**Mouse IMCD3 collecting duct cells after 24 h lithium chloride or a lithium–butyrate–proline salt**

Mouse IMCD3 inner medullary collecting duct cells were left in DMEM/F12 medium or exposed for 24 hours to lithium at a 50 mM equivalent, given either as lithium chloride or as BuLiPro, a coordination salt of lithium with butyrate and proline. Lithium inhibits GSK-3 and inositol monophosphatase, and the collecting duct is the main renal target of lithium toxicity. Butyrate is a short-chain fatty acid and histone deacetylase inhibitor, so effects specific to BuLiPro may come from the butyrate rather than the lithium. Mouse proteins were identified against rat sequences.

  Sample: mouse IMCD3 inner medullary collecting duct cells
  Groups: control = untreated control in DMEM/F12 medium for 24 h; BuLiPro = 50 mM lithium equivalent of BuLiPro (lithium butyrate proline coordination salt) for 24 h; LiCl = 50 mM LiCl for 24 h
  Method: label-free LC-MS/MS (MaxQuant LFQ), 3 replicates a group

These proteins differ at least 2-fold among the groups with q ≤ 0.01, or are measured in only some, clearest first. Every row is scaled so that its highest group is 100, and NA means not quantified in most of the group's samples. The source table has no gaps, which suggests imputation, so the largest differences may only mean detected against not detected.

Aebp1 [A2RUV9]: control = 100, BuLiPro = 38, LiCl = <1; Serpini1 [Q9JLD2]: control = <1, BuLiPro = 100, LiCl = 10; Msln [Q9ERA7]: control = 100, BuLiPro = 87, LiCl = <1; Cd74 [P10247]: control = <1, BuLiPro = 100, LiCl = 56; Nox4 [Q924V1]: control = 100, BuLiPro = <1, LiCl = <1; Armcx3 [Q5XID7]: control = <1, BuLiPro = 100, LiCl = 63; Deaf1 [O88450]: control = 100, BuLiPro = <1, LiCl = 73; Kcnj16 [P52191]: control = 100, BuLiPro = <1, LiCl = 45; Pax9 [Q2L4T2]: control = <1, BuLiPro = 100, LiCl = 88; Cyp4b1 [P15129]: control = <1, BuLiPro = <1, LiCl = 100; Fa2h [Q2LAM0]: control = <1, BuLiPro = 100, LiCl = <1.
Synpo2 [D4A702]: control = <1, BuLiPro = 100, LiCl = 23; Amd1 [P17708]: control = <1, BuLiPro = 50, LiCl = 100; Bmpr1a [Q78EA7]: control = 100, BuLiPro = <1, LiCl = 64; Vgf [P20156]: control = <1, BuLiPro = 100, LiCl = 28; Zbtb38 [Q5EXX3]: control = 100, BuLiPro = <1, LiCl = 75; Mknk2 [Q5U2N4]: control = 74, BuLiPro = 100, LiCl = <1; Sdc2 [P34900]: control = 93, BuLiPro = <1, LiCl = 100; Kcnj10 [P49655]: control = <1, BuLiPro = 100, LiCl = <1; Uox [P09118]: control = 100, BuLiPro = <1, LiCl = 44; Sgce [Q6YAT4]: control = 100, BuLiPro = <1, LiCl = 70; Nuak2 [Q66HE5]: control = 100, BuLiPro = <1, LiCl = 74.
Zdhhc15 [Q2TGJ4]: control = 100, BuLiPro = <1, LiCl = 68; Atp1a3 [P06687]: control = <1, BuLiPro = 100, LiCl = 60; Ppip5k1 [P0C644]: control = <1, BuLiPro = 39, LiCl = 100; Mafb [P54842]: control = <1, BuLiPro = 100, LiCl = <1; Rapgef3 [Q9Z1C8]: control = 39, BuLiPro = <1, LiCl = 100; Arhgef6 [Q5XXR3]: control = <1, BuLiPro = 100, LiCl = 39; Dync2li1 [Q6AY43]: control = 83, BuLiPro = 100, LiCl = <1; Nrif1 [Q4V8E9]: control = <1, BuLiPro = 67, LiCl = 100; Sema5a [D3ZTD8]: control = 100, BuLiPro = 9, LiCl = 23; Ifrd1 [P20695]: control = 14, BuLiPro = 100, LiCl = 68; Slc38a2 [Q9JHE5]: control = 40, BuLiPro = 16, LiCl = 100.
Cebpb [P21272]: control = 100, BuLiPro = 11, LiCl = 53; Cpd [Q9JHW1]: control = 100, BuLiPro = 30, LiCl = 26; Cst3 [P14841]: control = 100, BuLiPro = 19, LiCl = 20; Nrp1 [Q9QWJ9]: control = 44, BuLiPro = 19, LiCl = 100; Ubl3 [Q5BJT2]: control = 100, BuLiPro = 21, LiCl = 30; Hyal2 [Q9Z2Q3]: control = 99, BuLiPro = 21, LiCl = 100; Dedd [Q9Z2K0]: control = 100, BuLiPro = 18, LiCl = 56; Cnnm4 [P0C588]: control = 30, BuLiPro = 100, LiCl = 55; Cdh6 [P55280]: control = 100, BuLiPro = 31, LiCl = 60; Ajuba [Q5U2Z2]: control = 21, BuLiPro = 35, LiCl = 100; Jund [P52909]: control = 19, BuLiPro = 100, LiCl = 49.
Cpe [P15087]: control = 100, BuLiPro = 27, LiCl = 45; Atf6 [G3V909]: control = 25, BuLiPro = 100, LiCl = 40; Kif18b [Q4KLL9]: control = 26, BuLiPro = 92, LiCl = 100; Itgb4 [Q64632]: control = 100, BuLiPro = 31, LiCl = 55; Coq8a [Q5BJQ0]: control = 64, BuLiPro = 100, LiCl = 24; Slc25a40 [Q498U3]: control = 100, BuLiPro = 24, LiCl = 77; Adgrg1 [Q8K3V3]: control = 100, BuLiPro = 18, LiCl = 38; Rnf13 [Q66HG0]: control = 100, BuLiPro = 43, LiCl = 20; Pcsk9 [P59996]: control = 75, BuLiPro = 24, LiCl = 100; Tgfbr2 [P38438]: control = 61, BuLiPro = 20, LiCl = 100; Ccnb1 [P30277]: control = 25, BuLiPro = 52, LiCl = 100.
Furin [P23377]: control = 100, BuLiPro = 25, LiCl = 16; Pcolce [O08628]: control = 100, BuLiPro = 23, LiCl = 47; Akr1b1 [P07943]: control = 40, BuLiPro = 33, LiCl = 100; Enpp5 [P84039]: control = 100, BuLiPro = 37, LiCl = 32; Tef [P41224]: control = 20, BuLiPro = 100, LiCl = 31; Fsaf1 [Q3KRF3]: control = 15, BuLiPro = 100, LiCl = 39; Lgr4 [Q9Z2H4]: control = 100, BuLiPro = 26, LiCl = 25; Sdc4 [P34901]: control = 100, BuLiPro = 30, LiCl = 45; Hsd11b2 [P50233]: control = 100, BuLiPro = 79, LiCl = 21; Cdca8 [Q6AXW0]: control = 27, BuLiPro = 44, LiCl = 100; P3h2 [Q4KLM6]: control = 100, BuLiPro = 28, LiCl = 48.
Kif22 [Q5I0E8]: control = 24, BuLiPro = 49, LiCl = 100; L1cam [Q05695]: control = 100, BuLiPro = 33, LiCl = 58; Cd63 [P28648]: control = 100, BuLiPro = 34, LiCl = 58; Pax8 [P51974]: control = 100, BuLiPro = 29, LiCl = 63; Ddr1 [Q63474]: control = 100, BuLiPro = 20, LiCl = 49; Dnmt1 [Q9Z330]: control = 100, BuLiPro = 35, LiCl = 49; Afap1 [Q8VH46]: control = 33, BuLiPro = 100, LiCl = 64; Tmbim6 [P55062]: control = 100, BuLiPro = 32, LiCl = 34; Tipin [Q4QR88]: control = 100, BuLiPro = 24, LiCl = 35; Kmt5b [P0C2N5]: control = 100, BuLiPro = 25, LiCl = 89; Ptp4a1 [Q78EG7]: control = 34, BuLiPro = 100, LiCl = 100.
Celsr2 [Q9QYP2]: control = 100, BuLiPro = 34, LiCl = 36; Ccn1 [Q9ES72]: control = 36, BuLiPro = 100, LiCl = 94; Erfe [D4AB34]: control = 24, BuLiPro = 44, LiCl = 100; Tmem132a [Q80WF4]: control = 90, BuLiPro = 30, LiCl = 100; Saraf [Q6AYN2]: control = 32, BuLiPro = 100, LiCl = 30; Prrc2a [Q6MG48]: control = 30, BuLiPro = 92, LiCl = 100; Lamp2 [P17046]: control = 100, BuLiPro = 28, LiCl = 41; Afap1l1 [D4AB98]: control = 40, BuLiPro = 26, LiCl = 100; Mafg [Q76MX4]: control = 21, BuLiPro = 100, LiCl = 85; Znf652 [A1L1J6]: control = 22, BuLiPro = 53, LiCl = 100; Smim20 [C0HLM6]: control = 100, BuLiPro = 30, LiCl = 22.
Leo1 [Q641X2]: control = 100, BuLiPro = 38, LiCl = 88; Sorbs2 [O35413]: control = 41, BuLiPro = 86, LiCl = 100; Cirbp [P60825]: control = 100, BuLiPro = 42, LiCl = 30; Aurkb [O55099]: control = 37, BuLiPro = 38, LiCl = 100; Ptprs [Q64605]: control = 100, BuLiPro = 34, LiCl = 38; Frk [Q62662]: control = 87, BuLiPro = 34, LiCl = 100; Chlsn [Q5I0E3]: control = 33, BuLiPro = 87, LiCl = 100; Tmem79 [Q3T1H8]: control = 100, BuLiPro = 29, LiCl = 28; Ubr5 [Q62671]: control = 100, BuLiPro = 29, LiCl = 48; Kctd5 [B5DEL1]: control = 100, BuLiPro = 31, LiCl = 30; Lrp1 [G3V928]: control = 100, BuLiPro = 46, LiCl = 40.
Cib1 [Q9R010]: control = 100, BuLiPro = 22, LiCl = 37; Cyp4v2 [A2RRT9]: control = 100, BuLiPro = 40, LiCl = 31; Kirrel1 [Q6X936]: control = 100, BuLiPro = 41, LiCl = 84; Dmac2l [Q5XIM4]: control = 73, BuLiPro = 100, LiCl = 26; Ldlrap1 [D3ZAR1]: control = 24, BuLiPro = 100, LiCl = 83; Hnf1b [P23899]: control = 100, BuLiPro = 31, LiCl = 62; P3h4 [Q64375]: control = 100, BuLiPro = 31, LiCl = 54; Erbb2 [P06494]: control = 100, BuLiPro = 38, LiCl = 52; Ehd2 [Q4V8H8]: control = 84, BuLiPro = 34, LiCl = 100; Myzap [Q5EB94]: control = 26, BuLiPro = 100, LiCl = 31; Fyttd1 [Q7TQ84]: control = 36, BuLiPro = 76, LiCl = 100.
Pdcd4 [Q9JID1]: control = 100, BuLiPro = 36, LiCl = 36; Sema4f [Q9Z143]: control = 32, BuLiPro = 100, LiCl = 33; Rpl15 [P61314]: control = 33, BuLiPro = 45, LiCl = 100; Plk1 [Q62673]: control = 44, BuLiPro = 41, LiCl = 100; Kifc1 [Q5XI63]: control = 34, BuLiPro = 100, LiCl = 89; Rab3a [P63012]: control = 39, BuLiPro = 100, LiCl = 41; Rab3b [Q63941]: control = 24, BuLiPro = 100, LiCl = 66; Ptpra [Q03348]: control = 100, BuLiPro = 38, LiCl = 51; Arg2 [O08701]: control = 26, BuLiPro = 100, LiCl = 59; Ftsj3 [Q5RJT2]: control = 36, BuLiPro = 66, LiCl = 100; Nfat5 [D3ZGB1]: control = 33, BuLiPro = 80, LiCl = 100.
Il1rap [Q63621]: control = 40, BuLiPro = 100, LiCl = 56; Rpl18 [P12001]: control = 43, BuLiPro = 72, LiCl = 100; Tgfb3 [Q07258]: control = 100, BuLiPro = 42, LiCl = 27; Plscr3 [Q6QBQ4]: control = 100, BuLiPro = 33, LiCl = 49; Sarnp [Q498U4]: control = 40, BuLiPro = 35, LiCl = 100; Edc4 [Q3ZAV8]: control = 43, BuLiPro = 100, LiCl = 72; Hp1bp3 [Q6P747]: control = 100, BuLiPro = 35, LiCl = 70; Rpl7 [P05426]: control = 39, BuLiPro = 51, LiCl = 100; Tp53 [P10361]: control = 100, BuLiPro = 42, LiCl = 76; Bad [O35147]: control = 100, BuLiPro = 35, LiCl = 48; Lgals3 [P08699]: control = 57, BuLiPro = 40, LiCl = 100.
Ptprf [Q64604]: control = 100, BuLiPro = 35, LiCl = 67; Alas1 [P13195]: control = 34, BuLiPro = 54, LiCl = 100; Lgals3bp [O70513]: control = 100, BuLiPro = 32, LiCl = 50; Itgb6 [Q6AYF4]: control = 100, BuLiPro = 40, LiCl = 70; Timp2 [P30121]: control = 100, BuLiPro = 26, LiCl = 69; Khsrp [Q99PF5]: control = 100, BuLiPro = 45, LiCl = 53; Nsa2 [Q9QYU7]: control = 36, BuLiPro = 48, LiCl = 100; Sorl1 [P0DSP1]: control = 100, BuLiPro = 49, LiCl = 42; Cdca3 [Q68FW2]: control = 28, BuLiPro = 33, LiCl = 100; Bombesin receptor-activated protein C6orf89 homolog (Q6P6G2): control = 100, BuLiPro = 33, LiCl = 44; Tacstd2 [Q6P9Z6]: control = 92, BuLiPro = 33, LiCl = 100.
Plat [P19637]: control = 41, BuLiPro = 97, LiCl = 100; Wbp11 [Q5PQQ2]: control = 39, BuLiPro = 79, LiCl = 100; Paf1 [Q4V886]: control = 100, BuLiPro = 40, LiCl = 82; Tfap2a [P58197]: control = 100, BuLiPro = 36, LiCl = 59; Slc4a7 [Q9R1N3]: control = 46, BuLiPro = 45, LiCl = 100; Timeless [Q9Z2Y1]: control = 100, BuLiPro = 41, LiCl = 43; Uhrf1 [Q7TPK1]: control = 100, BuLiPro = 38, LiCl = 41; Abcc5 [Q9QYM0]: control = 38, BuLiPro = 71, LiCl = 100; Ptpn1 [P20417]: control = 43, BuLiPro = 100, LiCl = 64; Myadm [Q6VBQ5]: control = 39, BuLiPro = 53, LiCl = 100; Atp6v1b2 [P62815]: control = 100, BuLiPro = 56, LiCl = 42.
Brd2 [Q6MGA9]: control = 39, BuLiPro = 100, LiCl = 50; Lamb2 [P15800]: control = 100, BuLiPro = 39, LiCl = 55; Scarb1 [P97943]: control = 100, BuLiPro = 43, LiCl = 72; Fbxo11 [Q7TSL3]: control = 100, BuLiPro = 38, LiCl = 100; Ndrg1 [Q6JE36]: control = 100, BuLiPro = 43, LiCl = 41; Slco2a1 [Q00910]: control = 59, BuLiPro = 30, LiCl = 100; Icmt [Q9WVM4]: control = 44, BuLiPro = 100, LiCl = 71; Sumo1 [Q5I0H3]: control = 37, BuLiPro = 75, LiCl = 100; Bop1 [Q562C2]: control = 43, BuLiPro = 76, LiCl = 100; Slc25a30 [Q5PQM9]: control = 42, BuLiPro = 100, LiCl = 52; Erbb3 [Q62799]: control = 100, BuLiPro = 40, LiCl = 67.
Abca2 [Q9ESR9]: control = 100, BuLiPro = 46, LiCl = 38; Osgepl1 [Q4V7F3]: control = 39, BuLiPro = 87, LiCl = 100; Prss8 [Q9ES87]: control = 100, BuLiPro = 36, LiCl = 51; Mtfr1l [Q5XII9]: control = 43, BuLiPro = 100, LiCl = 68; Pdk2 [Q64536]: control = 100, BuLiPro = 50, LiCl = 43; Lifr [O70535]: control = 42, BuLiPro = 100, LiCl = 37; Nop16 [Q1RP77]: control = 35, BuLiPro = 91, LiCl = 100; Gdf15 [Q9Z0J6]: control = 32, BuLiPro = 35, LiCl = 100; Fads2 [Q9Z122]: control = 100, BuLiPro = 45, LiCl = 62; B9d1 [P0C5J2]: control = 100, BuLiPro = 52, LiCl = 42; Timp3 [P48032]: control = 34, BuLiPro = 73, LiCl = 100.
Retreg1 [Q5FVM3]: control = 39, BuLiPro = 100, LiCl = 89; Cd14 [Q63691]: control = 74, BuLiPro = 44, LiCl = 100; Trpm4 [Q9ESQ5]: control = 100, BuLiPro = 45, LiCl = 55; Lonp2 [Q3MIB4]: control = 100, BuLiPro = 90, LiCl = 47; A1m [Q63041]: control = 33, BuLiPro = 88, LiCl = 100; Rrp15 [Q5M947]: control = 41, BuLiPro = 78, LiCl = 100; Ctdnep1 [Q3B7T6]: control = 100, BuLiPro = 42, LiCl = 89; Rpl3 [P21531]: control = 46, BuLiPro = 77, LiCl = 100; Synpo [Q9Z327]: control = 42, BuLiPro = 100, LiCl = 54; Hmox1 [P06762]: control = 98, BuLiPro = 46, LiCl = 100; Pcna [P04961]: control = 100, BuLiPro = 47, LiCl = 76.
Cavin1 [P85125]: control = 48, BuLiPro = 66, LiCl = 100; Hexa [Q641X3]: control = 100, BuLiPro = 45, LiCl = 61; Ptgs2 [P35355]: control = 45, BuLiPro = 59, LiCl = 100; Adar [P55266]: control = 45, BuLiPro = 90, LiCl = 100; Tpbg [Q5PQV5]: control = 100, BuLiPro = 39, LiCl = 59; Smagp [Q7TPF1]: control = 81, BuLiPro = 36, LiCl = 100; Txndc15 [Q5BJT4]: control = 100, BuLiPro = 45, LiCl = 68; Wdr5 [Q498M4]: control = 46, BuLiPro = 100, LiCl = 63; Lrp2 [P98158]: control = 100, BuLiPro = 56, LiCl = 49; Pqbp1 [Q6PCT5]: control = 37, BuLiPro = 68, LiCl = 100; Atp1b3 [Q63377]: control = 66, BuLiPro = 47, LiCl = 100.
Ccs [Q9JK72]: control = 100, BuLiPro = 40, LiCl = 65; Isca1 [Q80W96]: control = 49, BuLiPro = 100, LiCl = 45; Rpf1 [Q5RJS9]: control = 47, BuLiPro = 56, LiCl = 100; Slc27a1 [P97849]: control = 100, BuLiPro = 48, LiCl = 46; Rpl38 [P63174]: control = 47, BuLiPro = 100, LiCl = 72; Msantd4 [Q501L3]: control = 41, BuLiPro = 100, LiCl = 71; Pclaf [Q6RIA2]: control = 100, BuLiPro = 46, LiCl = 100; Slc44a1 [Q8VII6]: control = 100, BuLiPro = 46, LiCl = 88; Ckmt1 [P25809]: control = 46, BuLiPro = 100, LiCl = 45; Trmt1l [Q496Z9]: control = 42, BuLiPro = 73, LiCl = 100; Mfge8 [P70490]: control = 100, BuLiPro = 53, LiCl = 48.
Slc4a2 [P23347]: control = 58, BuLiPro = 49, LiCl = 100; F11r [Q9JHY1]: control = 100, BuLiPro = 42, LiCl = 83; Nedd4 [Q62940]: control = 100, BuLiPro = 50, LiCl = 83; Kdf1 [Q6AY88]: control = 74, BuLiPro = 40, LiCl = 100; Rbm5 [B2GV05]: control = 100, BuLiPro = 47, LiCl = 88; Cdv3 [Q5XIM5]: control = 43, BuLiPro = 87, LiCl = 100; Rrs1 [A1A5P2]: control = 45, BuLiPro = 73, LiCl = 100; Adcy6 [Q03343]: control = 86, BuLiPro = 49, LiCl = 100; Atp6v1e1 [Q6PCU2]: control = 100, BuLiPro = 60, LiCl = 48; Cfap20 [Q499T7]: control = 40, BuLiPro = 64, LiCl = 100; Yipf3 [Q6TUD4]: control = 44, BuLiPro = 88, LiCl = 100.
Tox4 [Q99PM1]: control = 41, BuLiPro = 63, LiCl = 100; Fosl2 [P51145]: control = 46, BuLiPro = 39, LiCl = 100; Txndc9 [Q8K581]: control = 43, BuLiPro = 89, LiCl = 100; Fam234b [D3ZWJ9]: control = 100, BuLiPro = 43, LiCl = 56; Slc7a6 [D3ZMM8]: control = 48, BuLiPro = 64, LiCl = 100; Nisch [Q4G017]: control = 100, BuLiPro = 46, LiCl = 92; Cul7 [D3ZEF4]: control = 100, BuLiPro = 44, LiCl = 64; Rpl35a [P04646]: control = 47, BuLiPro = 60, LiCl = 100; Htra1 [Q9QZK5]: control = 45, BuLiPro = 100, LiCl = 57; Tgfb2 [Q07257]: control = 60, BuLiPro = 39, LiCl = 100; Gng5 [P63219]: control = 100, BuLiPro = 45, LiCl = 70.
Adamts1 [Q9WUQ1]: control = 86, BuLiPro = 48, LiCl = 100; Ints12 [Q68FR3]: control = 100, BuLiPro = 40, LiCl = 87; Tgfbr1 [P80204]: control = 42, BuLiPro = 100, LiCl = 45; Cmss1 [Q5FVR6]: control = 48, BuLiPro = 100, LiCl = 93; Luzp1 [Q9ESV1]: control = 41, BuLiPro = 100, LiCl = 69; Asah2 [Q91XT9]: control = 100, BuLiPro = 48, LiCl = 51; Npr2 [P16067]: control = 100, BuLiPro = 48, LiCl = 44; Snrpc [D3ZCL3]: control = 100, BuLiPro = 44, LiCl = 56; Slc6a9 [P28572]: control = 46, BuLiPro = 50, LiCl = 100; Ahcyl1 [B5DFN2]: control = 47, BuLiPro = 49, LiCl = 100; Aldh3b1 [Q5XI42]: control = 100, BuLiPro = 45, LiCl = 57.
Ghitm [Q5XIA8]: control = 42, BuLiPro = 99, LiCl = 100; Lrrc7 [P70587]: control = 100, BuLiPro = 49, LiCl = 74; Ube2s [B5DFI8]: control = 48, BuLiPro = 85, LiCl = 100; Slc7a1 [P30823]: control = 52, BuLiPro = 48, LiCl = 100; Gnl3 [Q811S9]: control = 45, BuLiPro = 64, LiCl = 100; Znf24 [Q7TNK3]: control = 45, BuLiPro = 61, LiCl = 100; Dcaf8 [Q5U2M6]: control = 100, BuLiPro = 49, LiCl = 49; Slc6a6 [P31643]: control = 78, BuLiPro = 44, LiCl = 100; Dnajc5 [P60905]: control = 100, BuLiPro = 44, LiCl = 75; St3gal2 [Q11205]: control = 100, BuLiPro = 47, LiCl = 62; Nip7 [Q9WV50]: control = 45, BuLiPro = 85, LiCl = 100.
Casp2 [P55215]: control = 100, BuLiPro = 44, LiCl = 59; Tfb2m [Q5U2T7]: control = 61, BuLiPro = 100, LiCl = 47; Met [P97523]: control = 100, BuLiPro = 48, LiCl = 57; Rrm2 [Q4KLN6]: control = 85, BuLiPro = 48, LiCl = 100; Dnmt3a [Q1LZ53]: control = 100, BuLiPro = 48, LiCl = 67; Cav1 [P41350]: control = 45, BuLiPro = 44, LiCl = 100; Atf3 [P29596]: control = 49, BuLiPro = 100, LiCl = 63; Adarb1 [P51400]: control = 47, BuLiPro = 100, LiCl = 72; Arhgef11 [Q9ES67]: control = 100, BuLiPro = 77, LiCl = 48; Grwd1 [Q5XI13]: control = 49, BuLiPro = 88, LiCl = 100; Slc20a1 [Q9JJP0]: control = 48, BuLiPro = 72, LiCl = 100.
Dpp4 [P14740]: control = 100, BuLiPro = 50, LiCl = 48; Pcbd1 [P61459]: control = 100, BuLiPro = 48, LiCl = 78; Srsf5 [Q09167]: control = 100, BuLiPro = 49, LiCl = 56; Chdh [Q6UPE0]: control = 92, BuLiPro = 49, LiCl = 100; Ldlr [P35952]: control = 59, BuLiPro = 47, LiCl = 100; Lrfn4 [D4ABX8]: control = 100, BuLiPro = 49, LiCl = 67; Clk3 [Q63117]: control = 50, BuLiPro = 66, LiCl = 100; Cyba [Q62737]: control = 100, BuLiPro = 50, LiCl = 73; Mbtps1 [Q9WTZ3]: control = 100, BuLiPro = 50, LiCl = 57; Tmem41b [Q5FVN2]: control = 49, BuLiPro = 100, LiCl = 64; Rnf185 [Q568Y3]: control = 100, BuLiPro = 60, LiCl = 50.
Il17re [Q6AZ51]: control = 49, BuLiPro = 100, LiCl = 82; Akap12 [Q5QD51]: control = 50, BuLiPro = 100, LiCl = 90.

Several proteins normally associated with neurons or secretory cells, including neuroserpin, VGF and the X-linked Armcx3, peak in BuLiPro-treated cells, consistent with the broad gene derepression that HDAC inhibitors such as butyrate cause. NADPH oxidase 4 is highest in control cells and is at the lowest level with either treatment, while cytochrome P450 4B1 peaks only with lithium chloride. Many of the most variable proteins are of low abundance, and 50 mM lithium is far above therapeutic levels.